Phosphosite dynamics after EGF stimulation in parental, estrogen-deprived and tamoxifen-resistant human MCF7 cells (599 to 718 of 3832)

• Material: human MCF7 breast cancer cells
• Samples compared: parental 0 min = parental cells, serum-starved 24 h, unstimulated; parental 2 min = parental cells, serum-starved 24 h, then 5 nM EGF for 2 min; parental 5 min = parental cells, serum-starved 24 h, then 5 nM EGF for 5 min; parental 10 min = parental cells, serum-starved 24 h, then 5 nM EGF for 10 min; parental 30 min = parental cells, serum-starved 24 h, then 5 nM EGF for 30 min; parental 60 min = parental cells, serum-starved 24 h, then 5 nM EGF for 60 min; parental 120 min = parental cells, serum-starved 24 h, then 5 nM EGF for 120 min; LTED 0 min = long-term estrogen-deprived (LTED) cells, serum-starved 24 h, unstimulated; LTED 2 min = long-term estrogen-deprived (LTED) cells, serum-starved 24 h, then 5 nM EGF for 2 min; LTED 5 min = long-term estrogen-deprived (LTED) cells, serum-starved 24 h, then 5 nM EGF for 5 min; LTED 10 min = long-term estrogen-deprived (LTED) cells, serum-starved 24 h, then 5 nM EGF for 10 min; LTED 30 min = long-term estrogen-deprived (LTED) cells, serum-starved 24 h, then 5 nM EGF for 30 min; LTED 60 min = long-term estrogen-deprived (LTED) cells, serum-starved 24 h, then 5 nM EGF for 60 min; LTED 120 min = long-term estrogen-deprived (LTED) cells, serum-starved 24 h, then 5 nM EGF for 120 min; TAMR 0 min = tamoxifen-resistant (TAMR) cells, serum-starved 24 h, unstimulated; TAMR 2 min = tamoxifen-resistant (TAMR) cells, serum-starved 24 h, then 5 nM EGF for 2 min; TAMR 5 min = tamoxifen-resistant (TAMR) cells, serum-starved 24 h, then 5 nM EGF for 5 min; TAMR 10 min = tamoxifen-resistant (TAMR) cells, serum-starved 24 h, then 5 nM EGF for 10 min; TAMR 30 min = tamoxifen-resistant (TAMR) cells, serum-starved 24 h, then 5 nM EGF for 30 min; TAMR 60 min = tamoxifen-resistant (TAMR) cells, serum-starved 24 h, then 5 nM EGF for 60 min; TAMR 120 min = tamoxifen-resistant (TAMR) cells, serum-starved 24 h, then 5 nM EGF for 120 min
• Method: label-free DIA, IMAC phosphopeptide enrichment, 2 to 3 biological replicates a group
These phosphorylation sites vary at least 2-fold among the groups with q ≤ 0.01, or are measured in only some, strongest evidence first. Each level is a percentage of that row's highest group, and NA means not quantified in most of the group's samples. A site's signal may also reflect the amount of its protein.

gene_name,site,protein_id,description,parental 0 min,parental 2 min,parental 5 min,parental 10 min,parental 30 min,parental 60 min,parental 120 min,LTED 0 min,LTED 2 min,LTED 5 min,LTED 10 min,LTED 30 min,LTED 60 min,LTED 120 min,TAMR 0 min,TAMR 2 min,TAMR 5 min,TAMR 10 min,TAMR 30 min,TAMR 60 min,TAMR 120 min
SHTN1,S375,A0MZ66,Shootin-1,5,6,5,4,3,3,4,22,43,38,13,16,19,8,10,69,100,8,11,10,10
MEN1,S487,O00255,Menin,19,21,30,70,49,25,23,16,21,40,88,68,40,31,8,43,100,72,98,55,21
FASN,S1174,P49327,Fatty acid synthase,9,7,6,8,8,6,6,15,14,11,25,16,19,17,100,75,47,82,72,72,60
JPH1,S475,Q9HDC5,Junctophilin-1,NA,NA,6,7,10,10,6,90,92,93,71,78,71,100,13,12,10,16,15,11,12
KLRG2,T141 and/or S143,A4D1S0,Killer cell lectin-like receptor subfamily G member 2,73,93,74,83,98,100,89,NA,NA,NA,6,NA,NA,NA,NA,NA,NA,NA,NA,NA,NA
TMF1,S72,P82094,TATA element modulatory factor,NA,NA,43,64,10,7,3,14,28,78,100,61,45,24,15,31,81,95,41,25,13
PREX1,S1001,Q8TCU6,"Phosphatidylinositol 3,4,5-trisphosphate-dependent Rac exchanger 1 protein",8,11,9,8,12,12,10,94,100,91,59,65,93,69,16,39,27,20,24,16,40
TMPO,S433,P42166,"Lamina-associated polypeptide 2, isoform alpha",5,8,28,50,20,12,14,43,43,51,100,91,54,55,20,41,54,70,82,59,19
IQGAP3,T1415,Q86VI3,Ras GTPase-activating-like protein IQGAP3,99,90,80,91,92,100,89,79,69,49,78,59,64,86,NA,5,6,11,14,NA,16
TGFB1I1,S68,O43294,Transforming growth factor beta-1-induced transcript 1 protein,5,9,8,7,6,9,5,92,100,90,64,89,98,79,NA,NA,NA,NA,NA,NA,NA
HDAC7,S109,Q8WUI4,Histone deacetylase 7,14,10,100,10,5,7,8,5,51,53,92,7,6,5,6,95,100,60,7,7,7
USP5,S783,P45974,Ubiquitin carboxyl-terminal hydrolase 5,6,10,8,16,13,12,7,5,7,7,13,15,13,8,26,26,50,75,100,65,34
SLC7A6OS,S16,Q96CW6,Probable RNA polymerase II nuclear localization protein SLC7A6OS,29,21,20,21,23,25,25,36,31,33,29,32,34,35,69,73,55,74,80,93,100
TBX3,S707,O15119,T-box transcription factor TBX3,9,9,8,7,7,7,6,2,NA,NA,3,2,2,2,23,42,100,39,72,48,62
EEA1,S356,Q15075,Early endosome antigen 1,73,NA,29,47,41,57,60,NA,NA,5,NA,NA,NA,NA,100,51,33,49,34,52,74
NECAP2,S186,Q9NVZ3,Adaptin ear-binding coat-associated protein 2,NA,12,26,NA,4,NA,4,37,76,95,100,77,79,42,24,52,85,59,50,22,25
SIPA1L1,S1181,O43166,Signal-induced proliferation-associated 1-like protein 1,30,32,100,33,87,23,26,68,62,42,25,50,40,31,7,5,2,NA,4,NA,7
PKP2,S329,Q99959,Plakophilin-2,84,75,61,66,86,82,100,30,35,25,29,28,34,44,66,20,13,39,57,79,84
CDK18,S98,Q07002,Cyclin-dependent kinase 18,25,37,36,26,28,27,28,20,26,29,23,22,21,22,71,78,100,81,78,77,83
TRRAP,S2051,Q9Y4A5,Transformation/transcription domain-associated protein,11,NA,17,21,NA,7,9,NA,NA,30,56,21,12,NA,18,50,100,99,59,32,18
DPYSL2,S522,Q16555,Dihydropyrimidinase-related protein 2,33,24,17,16,20,21,29,72,100,49,100,55,64,77,20,12,16,9,9,9,13
SH3KBP1,S587,Q96B97,SH3 domain-containing kinase-binding protein 1,23,33,26,24,26,29,30,86,66,71,100,53,45,68,14,3,3,13,12,15,19
CEP170B,S853,Q9Y4F5,Centrosomal protein of 170 kDa protein B,36,35,27,34,38,33,34,82,94,90,50,100,68,62,23,15,12,27,21,24,29
LIMA1,S132,Q9UHB6,LIM domain and actin-binding protein 1,24,22,19,20,21,21,22,92,81,74,78,98,90,90,84,86,79,70,74,100,83
CHCHD3,S50,Q9NX63,MICOS complex subunit MIC19,26,26,23,25,24,25,23,99,95,85,90,94,96,100,46,42,44,39,44,43,44
SIK3,S551,Q9Y2K2,Serine/threonine-protein kinase SIK3,70,68,60,52,73,63,100,23,31,29,23,25,20,36,14,19,9,15,14,16,25
OSBPL9,S326,Q96SU4,Oxysterol-binding protein-related protein 9,11,NA,9,NA,NA,NA,NA,20,NA,19,20,NA,NA,NA,91,85,77,71,88,100,79
SLCO4A1,S34,Q96BD0,Solute carrier organic anion transporter family member 4A1,3,3,NA,NA,2,2,4,9,8,8,15,8,NA,19,91,39,41,90,98,100,85
DTX3L,S9,Q8TDB6,E3 ubiquitin-protein ligase DTX3L,78,68,62,55,50,59,59,8,9,7,8,7,8,8,83,57,89,93,90,92,100
ARHGAP44,S493,Q17R89,Rho GTPase-activating protein 44,NA,20,22,11,3,7,3,NA,18,9,6,NA,NA,NA,37,72,100,53,52,43,37
PKP3,S331,Q9Y446,Plakophilin-3,79,75,73,71,76,79,77,27,26,25,23,28,27,28,100,75,75,83,78,83,82
TBC1D4,S588,O60343,TBC1 domain family member 4,13,25,78,66,21,21,16,15,31,52,50,38,31,20,34,62,100,97,69,56,44
DCLK1,S352,O15075,Serine/threonine-protein kinase DCLK1,7,7,6,5,7,8,8,100,64,87,45,100,95,39,NA,NA,NA,NA,NA,NA,NA
CRTC2,S136,Q53ET0,CREB-regulated transcription coactivator 2,35,43,76,95,75,50,44,18,17,33,52,55,44,27,20,43,87,100,91,47,36
BCAR3,Y117,O75815,Breast cancer anti-estrogen resistance protein 3,40,50,38,24,39,50,38,NA,26,15,NA,9,8,7,75,100,70,71,79,62,67
CARMIL2,S1381,Q6F5E8,"Capping protein, Arp2/3 and myosin-I linker protein 2",17,23,21,20,19,19,19,14,22,16,23,19,17,23,69,59,53,98,96,100,100
WWC2,S1022,Q6AWC2,Protein WWC2,NA,3,4,3,8,3,NA,NA,NA,2,NA,NA,NA,NA,100,43,16,90,82,19,79
TGFB1I1,S141,O43294,Transforming growth factor beta-1-induced transcript 1 protein,NA,NA,NA,8,6,5,4,51,59,68,75,100,61,91,NA,NA,NA,NA,NA,NA,NA
MAP2,S285,P11137,Microtubule-associated protein 2,NA,NA,NA,6,NA,NA,NA,100,98,70,54,100,94,85,NA,12,NA,8,7,7,NA
RIPOR3,T832,Q96MK2,RIPOR family member 3,68,76,78,96,89,100,99,NA,12,12,12,18,16,16,NA,NA,NA,NA,NA,NA,8
MAPT,S579,P10636,Microtubule-associated protein tau,100,78,73,76,69,68,86,77,65,62,43,71,69,80,5,2,NA,NA,28,33,36
LIMA1,S686,Q9UHB6,LIM domain and actin-binding protein 1,23,22,17,20,25,23,23,77,75,71,65,68,69,74,100,84,73,86,79,90,94
OVOL2,S269,Q9BRP0,Transcription factor Ovo-like 2,94,100,81,96,87,90,60,43,39,40,41,36,47,40,22,19,23,20,18,18,21
SPAG1,S347,Q07617,Sperm-associated antigen 1,30,27,35,33,36,35,36,100,83,82,69,92,88,73,17,19,16,17,16,16,18
PGRMC2,S208,O15173,Membrane-associated progesterone receptor component 2,12,13,14,14,15,16,16,76,77,86,77,79,75,100,25,33,28,27,28,32,28
PHACTR2,S522,O75167,Phosphatase and actin regulator 2,14,19,14,14,15,15,9,14,26,20,19,16,18,9,78,99,100,58,64,76,68
RELL1,S109,Q8IUW5,RELT-like protein 1,42,39,43,46,38,43,47,88,95,82,58,93,84,100,14,18,20,18,19,17,23
SENP1,S157,Q9P0U3,Sentrin-specific protease 1,23,24,39,69,57,42,35,53,41,57,65,100,94,62,7,71,53,56,70,46,35
RPS6KA6,S389,Q9UK32,Ribosomal protein S6 kinase alpha-6,25,48,73,73,39,47,46,76,87,99,91,100,95,83,12,18,31,22,20,15,18
BBX,S243,Q8WY36,HMG box transcription factor BBX,40,17,35,100,80,65,47,23,21,42,55,77,55,37,5,28,5,4,12,NA,10
ANKLE2,S919,Q86XL3,Ankyrin repeat and LEM domain-containing protein 2,77,52,62,63,62,80,98,100,87,92,63,77,82,67,NA,5,NA,NA,NA,NA,NA
BCL9L,S118,Q86UU0,B-cell CLL/lymphoma 9-like protein,9,11,35,49,14,11,9,11,15,54,62,32,21,12,21,48,100,85,62,41,23
BAD,S75,Q92934,Bcl2-associated agonist of cell death,NA,NA,NA,19,12,4,NA,13,9,25,46,37,39,31,30,32,58,100,84,76,54
JUNB,T255,P17275,Transcription factor JunB,21,26,23,17,34,34,33,32,31,31,38,47,91,100,5,8,13,10,21,41,74
MTSS2,S601,Q765P7,Protein MTSS 2,10,29,61,96,16,12,10,9,27,32,25,26,15,8,11,42,78,100,51,36,24
KIFAP3,S60,Q92845,Kinesin-associated protein 3,15,9,13,15,NA,12,7,NA,NA,14,NA,18,NA,11,81,90,73,85,87,100,75
UBR5,S636,O95071,E3 ubiquitin-protein ligase UBR5,10,NA,20,33,16,10,12,NA,NA,48,85,54,33,NA,10,47,100,49,55,19,15
STMN1,S46,P16949,Stathmin,26,26,22,21,23,21,23,71,48,63,67,78,97,100,93,78,68,77,78,90,85
TGFB1I1,S137,O43294,Transforming growth factor beta-1-induced transcript 1 protein,9,5,NA,8,10,9,10,84,78,70,69,89,99,100,NA,NA,NA,NA,NA,NA,NA
AHNAK,S5110,Q09666,Neuroblast differentiation-associated protein AHNAK,21,36,75,100,62,29,12,16,18,34,42,56,36,16,NA,2,3,18,14,11,6
JUNB,S259,P17275,Transcription factor JunB,22,25,24,17,35,35,32,33,32,32,40,49,93,100,5,8,14,11,22,43,77
CASKIN2,S358,Q8WXE0,Caskin-2,6,4,6,4,2,2,3,8,8,13,6,5,6,NA,19,78,100,11,4,4,3
AKAP11,S433,Q9UKA4,A-kinase anchor protein 11,53,68,91,79,72,66,65,65,82,89,100,86,83,82,12,22,70,32,30,23,25
CNNM4,S664,Q6P4Q7,Metal transporter CNNM4,12,13,16,12,8,12,11,11,17,19,11,15,13,6,61,96,100,62,61,49,68
HEATR5A,S1647,Q86XA9,HEAT repeat-containing protein 5A,10,9,11,7,7,8,13,89,91,84,85,79,84,100,26,12,24,22,26,19,24
LAD1,S468,O00515,Ladinin-1,NA,<1,12,12,6,NA,6,1,3,25,15,14,14,11,34,74,100,42,37,30,29
RESF1,S1358,Q9HCM1,Retroelement silencing factor 1,95,86,82,85,82,87,100,28,35,30,35,NA,34,38,27,13,NA,13,NA,17,18
FOXO3,S43,O43524,Forkhead box protein O3,84,66,76,84,64,88,95,100,90,80,81,77,85,81,15,5,14,14,16,NA,24
PFKFB2,S483,O60825,"6-phosphofructo-2-kinase/fructose-2,6-bisphosphatase 2",30,85,100,74,45,36,29,13,30,33,35,25,24,17,20,37,43,40,38,29,17
DDB2,S50,Q92466,DNA damage-binding protein 2,NA,20,8,23,38,24,13,27,36,31,49,86,90,66,12,24,42,40,100,78,36
TACC2,S1562,O95359,Transforming acidic coiled-coil-containing protein 2,18,21,58,100,69,44,24,NA,NA,6,7,7,7,4,NA,NA,NA,NA,NA,NA,NA
MAP7,S209,Q14244,Ensconsin,69,65,61,45,65,64,75,100,93,82,72,72,66,88,49,21,16,18,21,29,31
SON,S94,P18583,Protein SON,5,4,8,17,27,31,8,11,18,13,33,38,57,39,40,30,34,36,82,100,56
STMN1,S63,P16949,Stathmin,25,26,23,20,23,22,25,82,81,88,94,100,90,92,16,29,29,21,23,18,15
WWC3,S566,Q9ULE0,Protein WWC3,30,19,17,15,NA,14,19,44,41,40,NA,24,24,26,66,100,94,63,44,38,41
DMXL2,S2123,Q8TDJ6,DmX-like protein 2,NA,18,15,24,18,11,14,23,17,28,74,100,92,69,NA,5,NA,NA,NA,NA,NA
POLA1,S186,P09884,DNA polymerase alpha catalytic subunit,9,10,9,8,8,8,7,6,5,5,6,4,4,5,9,55,100,11,22,10,3
MAP7D3,S461,Q8IWC1,MAP7 domain-containing protein 3,94,68,56,64,86,85,100,80,40,63,63,58,69,82,22,11,11,10,13,13,10
RPP30,S251,P78346,Ribonuclease P protein subunit p30,15,16,29,52,49,32,22,28,25,37,56,64,68,46,14,30,55,63,100,65,47
ZNF384,S214,Q8TF68,Zinc finger protein 384,28,35,34,33,38,39,33,27,22,13,18,19,17,32,82,84,83,74,100,95,82
MYO5A,S1652,Q9Y4I1,Unconventional myosin-Va,NA,NA,NA,3,3,2,2,16,16,44,100,57,59,35,NA,2,4,3,3,2,NA
IRS1,S629,P35568,Insulin receptor substrate 1,35,34,19,25,100,36,60,NA,NA,NA,NA,NA,4,NA,8,5,3,6,12,6,7
KIF4A,S801,O95239,Chromosome-associated kinesin KIF4A,15,27,54,75,46,30,22,25,33,82,98,84,78,51,30,57,83,100,84,62,35
CCDC92,S211,Q53HC0,Coiled-coil domain-containing protein 92,13,11,3,4,6,6,5,26,11,18,17,19,19,12,19,57,100,22,26,20,8
MTSS2,S456,Q765P7,Protein MTSS 2,36,17,24,21,17,19,16,17,11,9,4,6,9,NA,47,100,97,41,18,22,16
MAPK7,Y221,Q13164,Mitogen-activated protein kinase 7,18,33,58,100,40,19,NA,NA,3,24,67,27,NA,NA,NA,NA,15,43,23,NA,NA
DCAF12,S15,Q5T6F0,DDB1- and CUL4-associated factor 12,72,68,95,100,54,70,67,40,36,55,52,50,37,32,NA,7,29,NA,7,NA,9
ZNF106,S452,Q9H2Y7,Zinc finger protein 106,15,13,86,100,36,19,11,NA,1,28,47,30,12,NA,NA,10,78,66,26,12,NA
SIPA1L1,S1528,O43166,Signal-induced proliferation-associated 1-like protein 1,55,54,50,52,57,60,54,87,96,92,88,89,94,100,41,22,21,30,35,43,42
MARK3,S391,P27448,MAP/microtubule affinity-regulating kinase 3,9,13,13,10,11,12,10,54,48,71,68,61,48,29,83,75,94,100,75,84,68
CRTC2,S433,Q53ET0,CREB-regulated transcription coactivator 2,31,37,71,100,58,39,32,7,8,23,35,31,25,18,28,33,61,99,73,52,32
LMOD1,S555,P29536,Leiomodin-1,78,100,69,68,80,84,74,NA,NA,NA,NA,NA,NA,NA,NA,NA,NA,NA,NA,NA,6
CLASP2,S1013,O75122,CLIP-associating protein 2,51,56,58,65,77,69,59,76,69,74,99,98,100,91,15,20,27,31,30,31,24
MAP4,S941,P27816,Microtubule-associated protein 4,74,69,60,67,69,71,70,94,86,83,81,79,81,100,23,13,18,15,16,20,25
SIPA1L2,S148,Q9P2F8,Signal-induced proliferation-associated 1-like protein 2,9,11,21,16,36,10,12,83,90,86,59,100,98,84,NA,NA,NA,NA,NA,NA,NA
MISP,S471,Q8IVT2,Mitotic interactor and substrate of PLK1,NA,NA,48,32,NA,NA,NA,NA,2,41,60,25,2,NA,NA,5,70,100,42,30,4
C2CD2L,S411,O14523,Phospholipid transfer protein C2CD2L,27,24,23,25,23,28,30,92,90,87,71,76,91,100,79,67,62,69,60,74,82
VCL,S290,P18206,Vinculin,27,23,24,23,27,25,23,43,44,38,45,41,46,49,98,77,83,85,100,90,96
UBTF,S412,P17480,Nucleolar transcription factor 1,8,17,14,11,11,12,10,60,38,100,75,71,77,47,22,29,43,28,28,25,23
DENND4A,S1035,Q7Z401,C-myc promoter-binding protein,10,15,19,28,23,22,14,16,18,19,35,32,38,30,54,40,54,61,71,100,69
LIN9,S65,Q5TKA1,Protein lin-9 homolog,NA,NA,72,51,4,NA,NA,NA,NA,56,66,33,16,NA,NA,32,91,100,64,38,8
MCCC1,S724,Q96RQ3,"Methylcrotonoyl-CoA carboxylase subunit alpha, mitochondrial",21,19,16,18,19,19,20,19,16,18,15,15,18,20,99,100,62,76,79,92,92
ATP11B,S1154,Q9Y2G3,Phospholipid-transporting ATPase IF,NA,NA,8,NA,NA,NA,NA,19,NA,26,24,28,26,NA,77,100,80,62,71,68,64
TXLNG,S105,Q9NUQ3,Gamma-taxilin,10,9,22,22,8,NA,7,NA,NA,NA,6,3,3,NA,38,100,74,73,35,20,19
RHPN2,S616,Q8IUC4,Rhophilin-2,17,26,20,17,25,20,27,10,15,22,17,19,32,23,77,96,83,83,100,91,98
ANLN,S658,Q9NQW6,Anillin,14,9,9,10,10,11,12,19,15,18,17,21,19,18,38,100,70,44,39,27,22
CHORDC1,T47,Q9UHD1,Cysteine and histidine-rich domain-containing protein 1,16,17,15,15,21,22,20,71,65,64,70,79,86,98,79,86,100,76,90,97,90
AJUBA,S263,Q96IF1,LIM domain-containing protein ajuba,37,39,42,44,42,52,45,98,82,82,85,91,87,100,20,20,18,4,22,20,16
CLMN,S301,Q96JQ2,Calmin,NA,16,19,15,16,20,NA,96,83,100,63,89,82,68,84,83,90,77,79,71,86
LIMA1,S617,Q9UHB6,LIM domain and actin-binding protein 1,10,NA,NA,9,6,8,7,23,24,19,21,18,23,17,34,100,82,32,21,20,25
SNX27,S51,Q96L92,Sorting nexin-27,NA,NA,NA,NA,NA,NA,NA,11,NA,8,NA,9,NA,NA,86,71,52,81,76,100,75
ARFGEF3,S471,Q5TH69,Brefeldin A-inhibited guanine nucleotide-exchange protein 3,5,NA,NA,NA,6,7,NA,98,93,100,89,99,95,86,29,50,52,47,43,38,50
ANKRD34A,S400,Q69YU3,Ankyrin repeat domain-containing protein 34A,44,77,62,91,79,59,89,17,20,27,35,37,33,23,35,9,36,64,93,100,67
RHPN2,S642,Q8IUC4,Rhophilin-2,35,43,38,31,41,41,38,21,19,18,19,21,17,23,100,66,94,76,77,79,95
EML4,S144,Q9HC35,Echinoderm microtubule-associated protein-like 4,100,99,79,78,75,65,75,55,84,79,65,60,27,54,14,15,16,20,8,13,21
GBF1,T1338,Q92538,Golgi-specific brefeldin A-resistance guanine nucleotide exchange factor 1,NA,NA,NA,NA,NA,NA,NA,10,NA,NA,7,NA,NA,NA,58,100,76,94,89,83,86
IFNAR2,S400,P48551,Interferon alpha/beta receptor 2,84,87,74,50,90,87,100,18,18,20,20,18,19,18,15,NA,NA,11,13,15,16
H3-4,S29,Q16695,Histone H3.1t,17,14,14,11,14,17,21,99,100,93,81,77,73,93,82,90,70,66,61,47,50
TACC2,S1949,O95359,Transforming acidic coiled-coil-containing protein 2,NA,NA,NA,NA,NA,100,NA,5,4,6,5,6,7,7,3,NA,NA,NA,NA,NA,NA
KDM2B,S768,Q8NHM5,Lysine-specific demethylase 2B,7,9,13,29,39,25,27,16,20,24,47,51,68,34,11,23,48,38,100,49,25